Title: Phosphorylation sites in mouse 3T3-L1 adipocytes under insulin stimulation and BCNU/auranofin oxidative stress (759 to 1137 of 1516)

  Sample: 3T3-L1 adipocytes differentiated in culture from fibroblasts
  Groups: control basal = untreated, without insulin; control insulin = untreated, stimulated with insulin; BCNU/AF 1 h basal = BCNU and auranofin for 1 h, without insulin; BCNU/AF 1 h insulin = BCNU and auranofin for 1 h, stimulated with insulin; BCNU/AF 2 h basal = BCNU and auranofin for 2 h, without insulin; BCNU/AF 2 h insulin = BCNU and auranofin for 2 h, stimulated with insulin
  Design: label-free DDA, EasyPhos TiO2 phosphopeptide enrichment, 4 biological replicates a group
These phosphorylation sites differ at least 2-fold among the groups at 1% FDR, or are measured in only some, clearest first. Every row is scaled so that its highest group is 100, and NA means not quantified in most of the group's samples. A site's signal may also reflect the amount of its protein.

gene	residue	accession	control basal	control insulin	BCNU/AF 1 h basal	BCNU/AF 1 h insulin	BCNU/AF 2 h basal	BCNU/AF 2 h insulin
Gpcpd1	S427	Q8C0L9	32	30	50	40	58	100
Ahnak	S4906	E9Q616	NA	22	NA	41	NA	100
Atg2b	S255	Q80XK6	37	83	39	92	48	100
Slc9a1	S606	Q61165	100	30	100	34	59	18
Tns3	S370	Q5SSZ5	21	29	44	53	62	100
Dpysl2	T514 and/or S518	O08553	82	31	100	NA	86	55
Ptpn12	S748	P35831	26	54	31	67	42	100
Ncbp1	T21	Q3UYV9	NA	58	NA	67	13	100
Znf318	S557	Q99PP2	29	87	38	76	51	100
Stat3	S727	P42227	22	78	28	61	NA	100
Ints10	S231	Q8K2A7	37	89	39	76	32	100
Git1	S601	Q68FF6	53	86	37	72	45	100
Stat1	S727	P42225	26	74	29	77	55	100
Fgd1	S714	P52734	19	67	19	69	33	100
Ccdc88a	S1719	Q5SNZ0	42	100	38	96	38	87
Bnip3l	S165	Q9Z2F7	31	100	25	86	29	66
Epb41l1	S721	Q9Z2H5	39	95	36	100	40	96
Dennd5a	S1085	Q6PAL8	100	80	74	71	52	40
Bcl9l	S939	Q67FY2	44	93	40	94	37	100
Pcm1	S435	Q9R0L6	50	26	61	47	100	NA
8030462N17Rik	S145	Q0VAW6	15	100	32	89	36	93
Q9CR55	S91	Q9CR55	14	NA	NA	NA	NA	100
Sos1	S1251	Q62245	45	95	44	100	31	82
Ranbp2	S1101	Q9ERU9	32	87	40	100	37	53
Ahnak	S1321	E9Q616	100	61	75	62	59	39
Rps6ka3	S17	P18654	15	56	NA	NA	NA	100
Tnk2	S622	O54967	NA	67	25	95	44	100
C2cd5	S295	Q7TPS5	25	55	22	100	32	85
Sh3pxd2a	S405	O89032	95	100	58	76	39	28
Irs2	S385	P81122	16	100	20	69	NA	58
Rptor	S863	Q8K4Q0	48	93	56	100	62	100
Pom121	S116	Q8K3Z9	18	22	19	36	NA	100
Sos1	S1078	Q62245	100	55	83	66	63	30
Stx4	Y251	P70452	NA	50	NA	79	26	100
Parg	S297	O88622	21	100	14	62	21	83
Fnbp1	S299	Q80TY0	100	48	70	39	41	30
Psma1	S247	Q9R1P4	31	59	33	60	49	100
Smg9	S32	Q9DB90	100	83	81	69	48	43
Phf2	S1057	Q9WTU0	14	59	13	59	36	100
Cavin1	Y310	O54724	NA	82	17	72	NA	100
Ppp6r2	S670	Q8R3Q2	27	79	NA	83	39	100
Pum2	S82	Q80U58	33	100	30	93	38	99
Paat	S423	Q9D2Q3	42	72	41	82	49	100
Map3k7	S427	Q62073	100	45	86	49	79	38
Septin9	T143	Q80UG5	100	79	53	74	47	38
Wrn	S1049	O09053	78	48	100	41	99	34
Tsc22d4	T223	Q9EQN3	100	67	86	61	45	32
Ncor2	S1579	Q9WU42	NA	30	40	49	46	100
Gtf2f1	T389	Q3THK3	100	46	91	57	90	76
Map1a	S499	Q9QYR6	NA	100	33	62	22	NA
Phf3	S660	B2RQG2	14	100	29	57	37	81
Atg2b	S496	Q80XK6	30	59	44	59	69	100
Mybbp1a	S1280	Q7TPV4	NA	50	NA	48	33	100
Irs2	S573	P81122	42	100	42	92	47	84
Dock7	S1382	Q8R1A4	45	100	53	100	64	79
Akap11	S434	E9Q777	36	69	25	70	32	100
Mtor	S2454	Q9JLN9	21	100	NA	79	NA	67
Zc3h13	S949	E9Q784	84	38	94	NA	100	36
Crtc2	S490	Q3U182	NA	31	NA	43	NA	100
Arhgap24	S397	Q8C4V1	100	28	86	29	80	28
Tbc1d2b	S475	Q3U0J8	NA	39	NA	44	23	100
Cnot4	S432	Q8BT14	42	83	37	86	39	100
Zzef1	S1488	Q5SSH7	NA	46	NA	57	30	100
Mical3	T684	Q8CJ19	18	65	14	79	49	100
Trim28	S473	Q62318	44	82	66	98	66	100
Ahnak2	T171	F7DBB3	NA	NA	NA	32	100	99
Arhgap10	S710	Q6Y5D8	28	66	36	86	30	100
Cep170b	S421	Q80U49	NA	93	NA	100	29	83
Golga4	S41	Q91VW5	27	85	45	100	51	85
Prrc2a	S761	Q7TSC1	45	100	35	74	28	73
Coro1b	S419	Q9WUM3	27	100	26	65	23	36
Mtdh	S297	Q80WJ7	41	40	49	50	100	90
Epb41l2	Y606	O70318	37	58	34	76	52	100
Sash1	S1014	P59808	23	44	42	52	100	87
Dock7	S439	Q8R1A4	84	43	100	43	91	43
Nr2c2	S219	P49117	20	53	38	55	43	100
Cfdp1	S203	O88271	NA	NA	NA	22	NA	100
Plin1	S433	Q8CGN5	100	33	89	17	67	41
Ncor1	S509	Q60974	36	100	40	88	46	100
Ssbp3	T360	Q9D032	44	53	45	57	56	100
Cebpa	S21	P53566	23	56	43	68	55	100
Phf3	S1112	B2RQG2	35	57	49	66	55	100
Ahnak	S2985	E9Q616	NA	30	NA	38	NA	100
Rab3d	S10	P35276	NA	31	NA	41	NA	100
Tnk2	T618	O54967	NA	62	25	95	44	100
Mideas	S34	E9Q2I4	NA	40	24	49	53	100
Bclaf3	S307	A2AG58	NA	92	NA	100	31	91
Yju2b	S300	Q9D516	25	69	27	55	52	100
Znf609	S413	Q8BZ47	25	NA	NA	87	48	100
Gtf2f1	S385	Q3THK3	100	45	91	57	90	76
Pbrm1	S39	Q8BSQ9	27	91	26	69	58	100
Ubxn7	S258	Q6P5G6	27	49	46	44	47	100
Map4	S1046	P27546	100	66	57	69	41	37
Tns1	S1126	E9Q0S6	38	79	41	100	46	97
Rbms2	S33	Q8VC70	74	94	48	100	39	99
Larp1	T759	Q6ZQ58	32	65	44	98	17	100
C2cd5	S305	Q7TPS5	49	26	57	24	100	57
Zzef1	S1538	Q5SSH7	45	22	54	22	100	45
Phf2	S899	Q9WTU0	36	96	35	93	37	100
Strn	S376	O55106	21	NA	26	56	32	100
Arhgef2	S646	Q60875	42	44	52	60	100	95
Acbd4	S162	E9Q289	34	68	39	71	50	100
Rps6ka3	S386	P18654	NA	44	NA	54	26	100
Ahnak	S5287	E9Q616	55	39	45	51	37	100
Map4k4	S824	P97820	71	NA	73	29	100	43
Eef2k	S444	O08796	100	35	93	NA	89	55
Rgl3	S577	Q3UYI5	NA	78	NA	82	28	100
Plec	S4413	Q9QXS1	15	61	28	71	21	100
Arfgap3	S331	Q9D8S3	64	98	44	79	43	100
Tns3	S745	Q5SSZ5	38	100	36	59	24	61
Vcan	S2585	Q62059	100	27	36	27	32	34
Gphn	S188	Q8BUV3	35	70	42	80	43	100
Cobll1	S1092	Q3UMF0	47	77	52	81	49	100
Tagln2	S163	Q9WVA4	100	45	52	34	44	41
Itsn1	S979	Q9Z0R4	100	70	56	72	34	31
Zkscan3	S223	Q91VW9	54	75	55	97	47	100
Pabir1	S273	Q9DB52	49	64	40	63	34	100
Arhgef7	S673	Q9ES28	45	79	51	84	46	100
Plcg1	S1221	Q62077	24	71	NA	61	37	100
Ppp1r12c	S431	Q3UMT1	100	62	65	61	57	44
Larp4	S69	Q8BWW4	19	59	23	NA	NA	100
Sorbs1	S58	Q62417	43	59	50	58	60	100
Mast3	S168	Q3U214	45	100	24	41	20	85
Sh3bp5l	S30	Q99LH9	16	65	20	71	30	100
Map3k1	S518	P53349	NA	59	NA	63	33	100
Numa1	S1951	E9Q7G0	21	49	30	39	41	100
Bclaf1	S263	Q8K019	100	17	70	17	84	33
Epb41l1	S546	Q9Z2H5	100	87	84	77	56	33
Map1b	S1391 and/or S1395	P14873	58	60	30	52	39	100
Crtc2	T502	Q3U182	NA	31	NA	41	NA	100
Prrc2a	T782	Q7TSC1	100	71	58	57	50	39
Arhgap29	S1149	Q8CGF1	35	83	50	82	54	100
Kmt2d	S2299	Q6PDK2	38	82	44	75	78	100
Pdlim5	S111	Q8CI51	34	72	35	100	NA	51
Eif4ebp1	S64	Q60876	18	100	26	95	29	79
Araf	S257	P04627	22	53	NA	82	NA	100
Eif4g1	S1211	Q6NZJ6	100	46	83	45	66	41
Pi4ka	S233	E9Q3L2	47	100	32	77	53	77
Thrap3	S695	Q569Z6	38	81	48	80	49	100
Phldb1	S976	Q6PDH0	30	100	NA	98	NA	57
Ube3b	S421	Q9ES34	27	61	25	77	NA	100
Parva	S19	Q9EPC1	41	66	51	76	53	100
Slc33a1	S42	Q99J27	100	55	97	52	85	43
Hps5	S662	P59438	29	67	30	77	NA	100
Epn1	S434	Q80VP1	NA	62	24	70	NA	100
Nek9	T333	Q8K1R7	NA	100	28	99	31	74
Sorbs1	T1207	Q62417	61	28	100	31	80	28
Rps20	T9	P60867	38	38	42	36	68	100
Gramd1a	S265	Q8VEF1	100	43	93	44	70	31
Herc1	S2718	E9PZP8	66	36	93	34	100	51
Sec24b	S7	Q80ZX0	60	88	64	100	42	71
Tbc1d10b	S693	Q8BHL3	NA	26	25	36	29	100
Prrc2c	S1894	Q3TLH4	27	63	21	59	NA	100
Rai14	S318	Q9EP71	86	100	71	86	34	61
Abcc4	T642	E9Q236	99	47	100	56	83	61
Sh2b2	S130	Q9JID9	90	88	100	75	64	47
Ndel1	T219	Q9ERR1	NA	63	NA	62	31	100
Rapgef2	S1079	Q8CHG7	76	100	42	84	NA	40
Dennd5a	T1079	Q6PAL8	100	76	76	70	51	40
Erbin	S1150	Q80TH2	52	100	50	82	44	81
Edc4	S680	Q3UJB9	29	60	34	72	37	100
Pdlim2	S129	Q8R1G6	100	25	24	36	17	25
Dclk1	S352	Q9JLM8	100	58	54	46	46	36
Tex2	T261	Q6ZPJ0	53	28	58	29	100	32
Cmtm4	S194	Q8CJ61	28	100	31	84	30	78
Usp9x	S593	P70398	NA	45	28	60	35	100
Nupr1	S58	Q9WTK0	52	100	47	90	29	39
Bcl9	S104	Q9D219	NA	91	36	100	54	99
Rbm3	S133	O89086	51	100	44	83	50	72
Slc30a6	S382	Q8BJM5	NA	52	NA	63	34	100
Pom121	T604	Q8K3Z9	20	48	33	85	71	100
Tnks1bp1	S1131	P58871	58	80	50	80	53	100
Mylk	S355	Q6PDN3	100	57	58	53	41	36
Nbn	S58	Q9R207	38	29	47	39	100	89
Agfg1	S181	Q8K2K6	100	68	83	73	60	46
Gab2	S261	Q9Z1S8	NA	64	NA	100	32	100
Raf1	S301	Q99N57	34	76	34	71	28	100
Parva	S14	Q9EPC1	41	66	48	76	53	100
Sh3pxd2a	S721	O89032	47	100	44	81	42	60
Nedd4	S342	P46935	NA	100	NA	87	25	94
Dcp1a	S339	Q91YD3	41	58	43	69	41	100
Map1a	T1717	Q9QYR6	NA	18	NA	39	NA	100
Atat1	S315	Q8K341	100	86	71	80	52	41
Plekhg3	S76	Q4VAC9	31	66	34	77	NA	100
Numa1	S1844	E9Q7G0	34	37	36	47	60	100
Tnks1bp1	S1028	P58871	100	37	77	23	79	64
Usp24	S62	B1AY13	34	66	NA	73	34	100
Fgd1	T710	P52734	37	55	28	77	22	100
Ahctf1	S1507	Q8CJF7	44	68	46	68	49	100
Bcl9l	S25	Q67FY2	50	69	45	70	53	100
Ttc14	S622	Q9CSP9	24	76	34	NA	61	100
Arhgef2	S940	Q60875	87	30	100	19	71	NA
Zfml	S1400	A0A0N4SV80	51	77	47	80	41	100
Mark2	S40	Q05512	37	55	32	64	30	100
Ttyh2	S510	Q3TH73	33	100	27	94	25	72
Ncoa6	S1485	Q9JL19	NA	61	24	62	NA	100
Pdxdc1	T687	Q99K01	45	71	53	76	48	100
Pwwp2b	S210	E9Q9M8	NA	99	42	99	42	100
Irf2bp2	S86	E9Q1P8	NA	NA	NA	NA	23	100
Tpr	T2184	F6ZDS4	NA	66	NA	83	28	100
Ahnak	S4648	E9Q616	100	59	76	51	58	41
Plin1	S463	Q8CGN5	43	33	72	18	NA	100
Arhgef7	S776	Q9ES28	88	45	98	55	100	68
Morc3	S563	F7BJB9	24	100	NA	80	56	95
Eif4b	S409	Q8BGD9	30	73	44	100	58	90
Adat1	S191	Q9JHI2	32	100	37	85	40	95
Sos1	S1152	Q62245	NA	58	21	55	NA	100
Ppm1g	S524	Q61074	55	47	100	79	53	39
Irs1	S887	P35569	46	100	61	96	76	98
Macf1	S3082	B1ARU4	32	72	54	83	69	100
Phldb1	S374	Q6PDH0	100	NA	58	NA	41	20
Pcnp	T139	Q6P8I4	41	35	42	35	42	100
Cdc42ep4	S64	Q9JM96	100	82	70	53	48	47
Arhgap21	S918	Q6DFV3	39	76	30	79	32	100
Ccdc6	S360	D3YZP9	NA	100	34	91	26	66
Ppp1r10	S313	Q80W00	48	83	53	85	74	100
Myo9a	S2296	Q8C170	NA	82	NA	100	21	56
Enah	T721	Q03173	100	91	63	88	NA	36
Plec	S4625	Q9QXS1	100	NA	51	NA	30	NA
Son	S1021	Q9QX47	NA	NA	NA	42	31	100
Sash1	S1011	P59808	NA	35	36	25	70	100
Pcdhgc3	S780	Q91XX1	100	41	92	21	78	44
Dclk1	S36	Q9JLM8	100	58	61	38	52	45
Eif2ak2	S110	Q03963	48	31	70	NA	100	72
Tnks1bp1	S763	P58871	49	90	44	80	58	100
Hdac5	S660	Q9Z2V6	NA	63	25	50	28	100
Golgb1	S2614	E9QAH1	77	48	76	43	100	69
Stk10	T950	O55098	NA	69	NA	80	34	100
Ube4b	S31	Q9ES00	NA	34	NA	45	33	100
Sra1	S48	Q80VJ2	79	100	55	87	47	58
Tjp2	S239	Q9Z0U1	44	68	43	77	49	100
Cep170b	S1341	Q80U49	87	98	68	100	45	91
Zfp36	S178	P22893	32	54	59	45	88	100
Ccnl1	S341	Q52KE7	31	100	32	88	34	72
Numa1	S270	E9Q7G0	39	44	46	37	100	90
Atxn2l	S109	Q7TQH0	32	69	50	87	51	100
Itpkb	S42	B2RXC2	NA	20	NA	62	NA	100
Dennd4a	S732	E9Q8V6	100	97	90	96	59	46
Myo9b	S1218	Q9QY06	52	100	46	97	32	100
Uvrag	S549	Q8K245	33	89	32	100	34	68
Rgcc	S102	Q9DBX1	27	64	NA	75	NA	100
Cobll1	T328	Q3UMF0	100	49	96	47	82	42
Ces4a	S186	Q8R0W5	29	77	63	100	52	75
Eif4ebp1	T69	Q60876	19	100	27	93	30	79
Synm	S599	Q70IV5	55	69	33	66	NA	100
Rictor	S1234	Q6QI06	32	100	34	71	36	49
Ahnak	S2948	E9Q616	100	51	81	55	71	36
Q6PIU9	S115	Q6PIU9	NA	54	NA	58	33	100
Hmga2	S104	P52927	100	45	53	36	50	50
Dennd4a	S1225	E9Q8V6	61	100	56	96	40	73
Ahctf1	S1087	Q8CJF7	NA	80	NA	98	36	100
Tsc22d4	S165	Q9EQN3	93	68	100	78	70	41
Epb41l1	S466	Q9Z2H5	88	62	100	53	88	41
Pds5b	S1182	Q4VA53	100	51	85	59	92	43
Ahnak2	S1458	F7DBB3	41	65	41	66	54	100
Ahnak	T4950	E9Q616	31	71	NA	55	100	78
Znf106	S470	O88466	NA	34	NA	47	NA	100
Prkag2	S161	Q91WG5	20	NA	38	NA	100	NA
Hspb6	S157	Q5EBG6	NA	40	29	56	NA	100
Jcad	S1248	Q5DTX6	100	76	55	58	43	26
Itpr3	S934	P70227	93	36	83	36	100	46
Sqstm1	S363	Q64337	78	42	94	51	100	67
Bcl9l	S972	Q67FY2	24	82	25	85	32	100
Cic	S643	Q924A2	27	48	38	47	46	100
Eepd1	S25	Q3TGW2	100	36	83	27	90	42
Hgsnat	S238	Q3UDW8	36	62	40	62	53	100
Bmi1	S314	P25916	NA	100	35	66	24	NA
Map2k3	S218	O09110	52	40	84	53	100	75
Golgb1	S623	E9QAH1	34	83	51	100	55	NA
Tpd52l2	S206	Q9CYZ2	28	74	39	79	43	100
Erbin	S1171	Q80TH2	52	100	43	97	49	81
Eml3	T882	Q8VC03	NA	95	39	100	NA	NA
Raver1	T494	Q9CW46	NA	31	NA	52	NA	100
Kdm5c	S317	P41230	46	100	37	90	46	97
Cbx4	S182	O55187	33	42	42	57	56	100
Gtf2i	S103	Q9ESZ8	NA	87	NA	89	34	100
8030462N17Rik	S66	Q0VAW6	43	94	64	81	63	100
Znf608	T635	Q56A10	32	46	NA	NA	60	100
Cdc42bpa	S750	Q3UU96	27	85	34	86	51	100
Eif4ebp2	S2	P70445	NA	100	NA	73	NA	44
Cttn	S113	Q60598	31	NA	44	NA	100	75
Sun2	S12	Q8BJS4	41	100	43	70	53	93
Fam13a	S535	Q8BGI4	72	40	92	46	100	67
Anapc1	S688	P53995	32	74	44	88	48	100
Tjp1	S1614	P39447	42	75	47	77	36	100
Trim47	S591	Q8C0E3	39	70	52	80	47	100
Arhgap12	S584	Q8C0D4	33	78	43	74	46	100
Pikfyve	S1753	Q9Z1T6	100	82	74	86	53	43
Zfp36l2	S57	P23949	38	46	26	45	34	100
Slc4a7	T951	Q8BTY2	100	35	92	43	96	51
Epb41l3	S486	Q9WV92	100	43	63	50	65	48
Irs1	S526	P35569	25	100	56	72	33	84
Wiz	S1370	O88286	NA	39	NA	60	43	100
Slc12a4	S967	Q9JIS8	68	36	76	50	100	65
Nfix	S268	P70257	27	84	41	89	47	100
Kank2	S19	Q8BX02	81	36	100	49	81	67
Bet1l	S37	O35153	NA	33	39	37	46	100
Sipa1l1	S1544	Q8C0T5	62	100	62	75	22	65
Phf3	S1529	B2RQG2	21	48	NA	73	NA	100
Foxo3	S283	Q9WVH4	100	81	78	67	38	42
Epb41l1	S461	Q9Z2H5	86	62	100	54	81	37
Helb	S945	Q6NVF4	NA	23	NA	NA	100	90
Pcf11	T785	G3X9Z4	NA	NA	NA	55	35	100
Gas7	S108	Q60780	100	41	65	43	50	NA
Mast3	S1217	Q3U214	80	24	100	49	79	NA
Nelfe	S115	P19426	47	69	56	64	89	100
Ppp1r3d	S113	A2AJW4	54	39	100	54	97	47
Ahnak	T4342	E9Q616	44	81	50	71	53	100
Maco1	S305	Q7TQE6	100	91	82	86	70	49
Znf318	S721	Q99PP2	38	91	44	88	47	100
Gys1	S641	Q9Z1E4	43	76	62	100	43	72
Glcci1	T340	Q8K3I9	85	100	65	75	46	49
Irf2bp2	S440	E9Q1P8	99	53	94	56	100	39
Gas2l1	S482	Q8JZP9	100	26	75	64	85	40
Evi5	S74	P97366	NA	50	NA	72	40	100
Pde3b	S15	Q61409	34	68	42	62	43	100
Dido1	S657	Q8C9B9	29	40	NA	55	40	100
Mark2	S616	Q05512	39	70	41	70	41	100
Sptbn1	S2340	Q62261	100	36	24	35	24	45
Eif4g1	T212	Q6NZJ6	87	100	88	97	37	26
Itpkb	S247	B2RXC2	57	85	45	87	48	100
Ddx51	S77	Q6P9R1	47	100	50	87	57	74
Bcl9l	S944	Q67FY2	38	100	47	91	52	83
Mtus1	S1208	Q5HZI1	36	100	33	85	34	55
Mtus1	S1204	Q5HZI1	56	100	48	85	44	60
Triobp	S1603	Q99KW3	100	77	57	71	33	33
Sntb2	S373	Q61235	41	49	50	64	60	100
Tns2	S835	Q8CGB6	32	77	38	79	34	100
Trip12	T1065	G5E870	41	62	35	65	32	100
Nrbf2	S112	Q8VCQ3	28	88	NA	92	NA	100
Tsc2	S1455	Q61037	43	58	44	75	39	100
Sh3pxd2a	S1034	O89032	100	96	62	82	42	36
Atg9a	S14	Q68FE2	74	39	100	57	71	59
Kif3b	S681	Q61771	48	73	39	78	41	100
Cmtr1	S30	Q9DBC3	NA	100	32	76	NA	NA
Mark3	S469	Q03141	100	66	79	63	63	41
Spg21	S304	Q9CQC8	46	38	45	62	100	97
Map9	S414	Q3TRR0	89	43	100	48	89	54
Camsap1	S1069	A2AHC3	NA	90	28	95	38	100
Rab3gap2	S448	Q8BMG7	41	51	54	63	73	100
Nolc1	T600	E9Q5C9	NA	NA	NA	36	25	100
Tnks1bp1	S1657	P58871	43	85	46	73	56	100
Gapvd1	S746	Q6PAR5	36	85	32	83	NA	100
Osbpl9	S326	A2A8Z1	35	31	100	76	28	31
Arhgef11	S557	E9Q0A3	NA	79	NA	97	31	100
Egfr	T695	Q01279	NA	56	42	66	NA	100
Camkk2	S99	Q8C078	84	43	100	46	98	52
Zcchc24	S65	B2RVL6	97	100	65	88	47	63
Gab2	T388	Q9Z1S8	NA	88	38	100	NA	99
Palld	S1146	Q9ET54	100	41	57	33	46	38
Q922M7	S189	Q922M7	37	72	47	76	63	100
Prrx1	S21	P63013	100	60	53	43	36	46
Nr3c1	S284	P06537	43	66	46	85	56	100
Pxn	S126	Q8VI36	40	42	41	50	38	100
Ndrg3	S335	Q9QYF9	28	100	28	88	27	70
Cd248	S754	Q91V98	100	41	71	35	70	59
Wdr13	S74	Q91V09	67	39	100	56	91	72
Fnbp1	S358	Q80TY0	54	66	52	100	39	94
U2af1	S61	Q9D883	44	68	45	67	45	100
Hectd4	S1530	E9Q2E4	42	57	69	59	100	93
Cnst	S36	Q8CBC4	26	NA	35	71	NA	100
Sec16a	S558	E9QAT4	NA	29	NA	32	NA	100
Kank2	T14	Q8BX02	76	33	100	46	77	64
Samd1	S150	D3YXK1	47	67	44	78	51	100
Rb1cc1	S652	Q9ESK9	38	93	38	78	63	100
Wrnip1	S75	Q91XU0	29	84	33	76	79	100
Spag9	S203	Q58A65	26	55	30	49	39	100
Ston1	S189	Q8CDJ8	100	42	83	52	71	87
Hspb1	S86	P14602	38	47	38	41	100	95
Ahnak	S5303	E9Q616	100	46	78	61	63	37
Lmna	S637	P48678	100	76	45	53	73	75
Ccm2	S402	Q8K2Y9	48	66	38	77	49	100
Dnaja2	S78	Q9QYJ0	28	NA	43	66	100	87
Cobll1	S666	Q3UMF0	62	82	46	77	39	100
Plin1	T82	Q8CGN5	56	NA	85	NA	100	34
Tns1	S1463	E9Q0S6	81	57	90	31	100	NA
Pi4kb	T517	Q8BKC8	NA	52	NA	49	36	100
Nfatc4	S311	Q8K120	37	91	41	91	53	100
Ranbp2	S1098	Q9ERU9	NA	100	NA	72	NA	37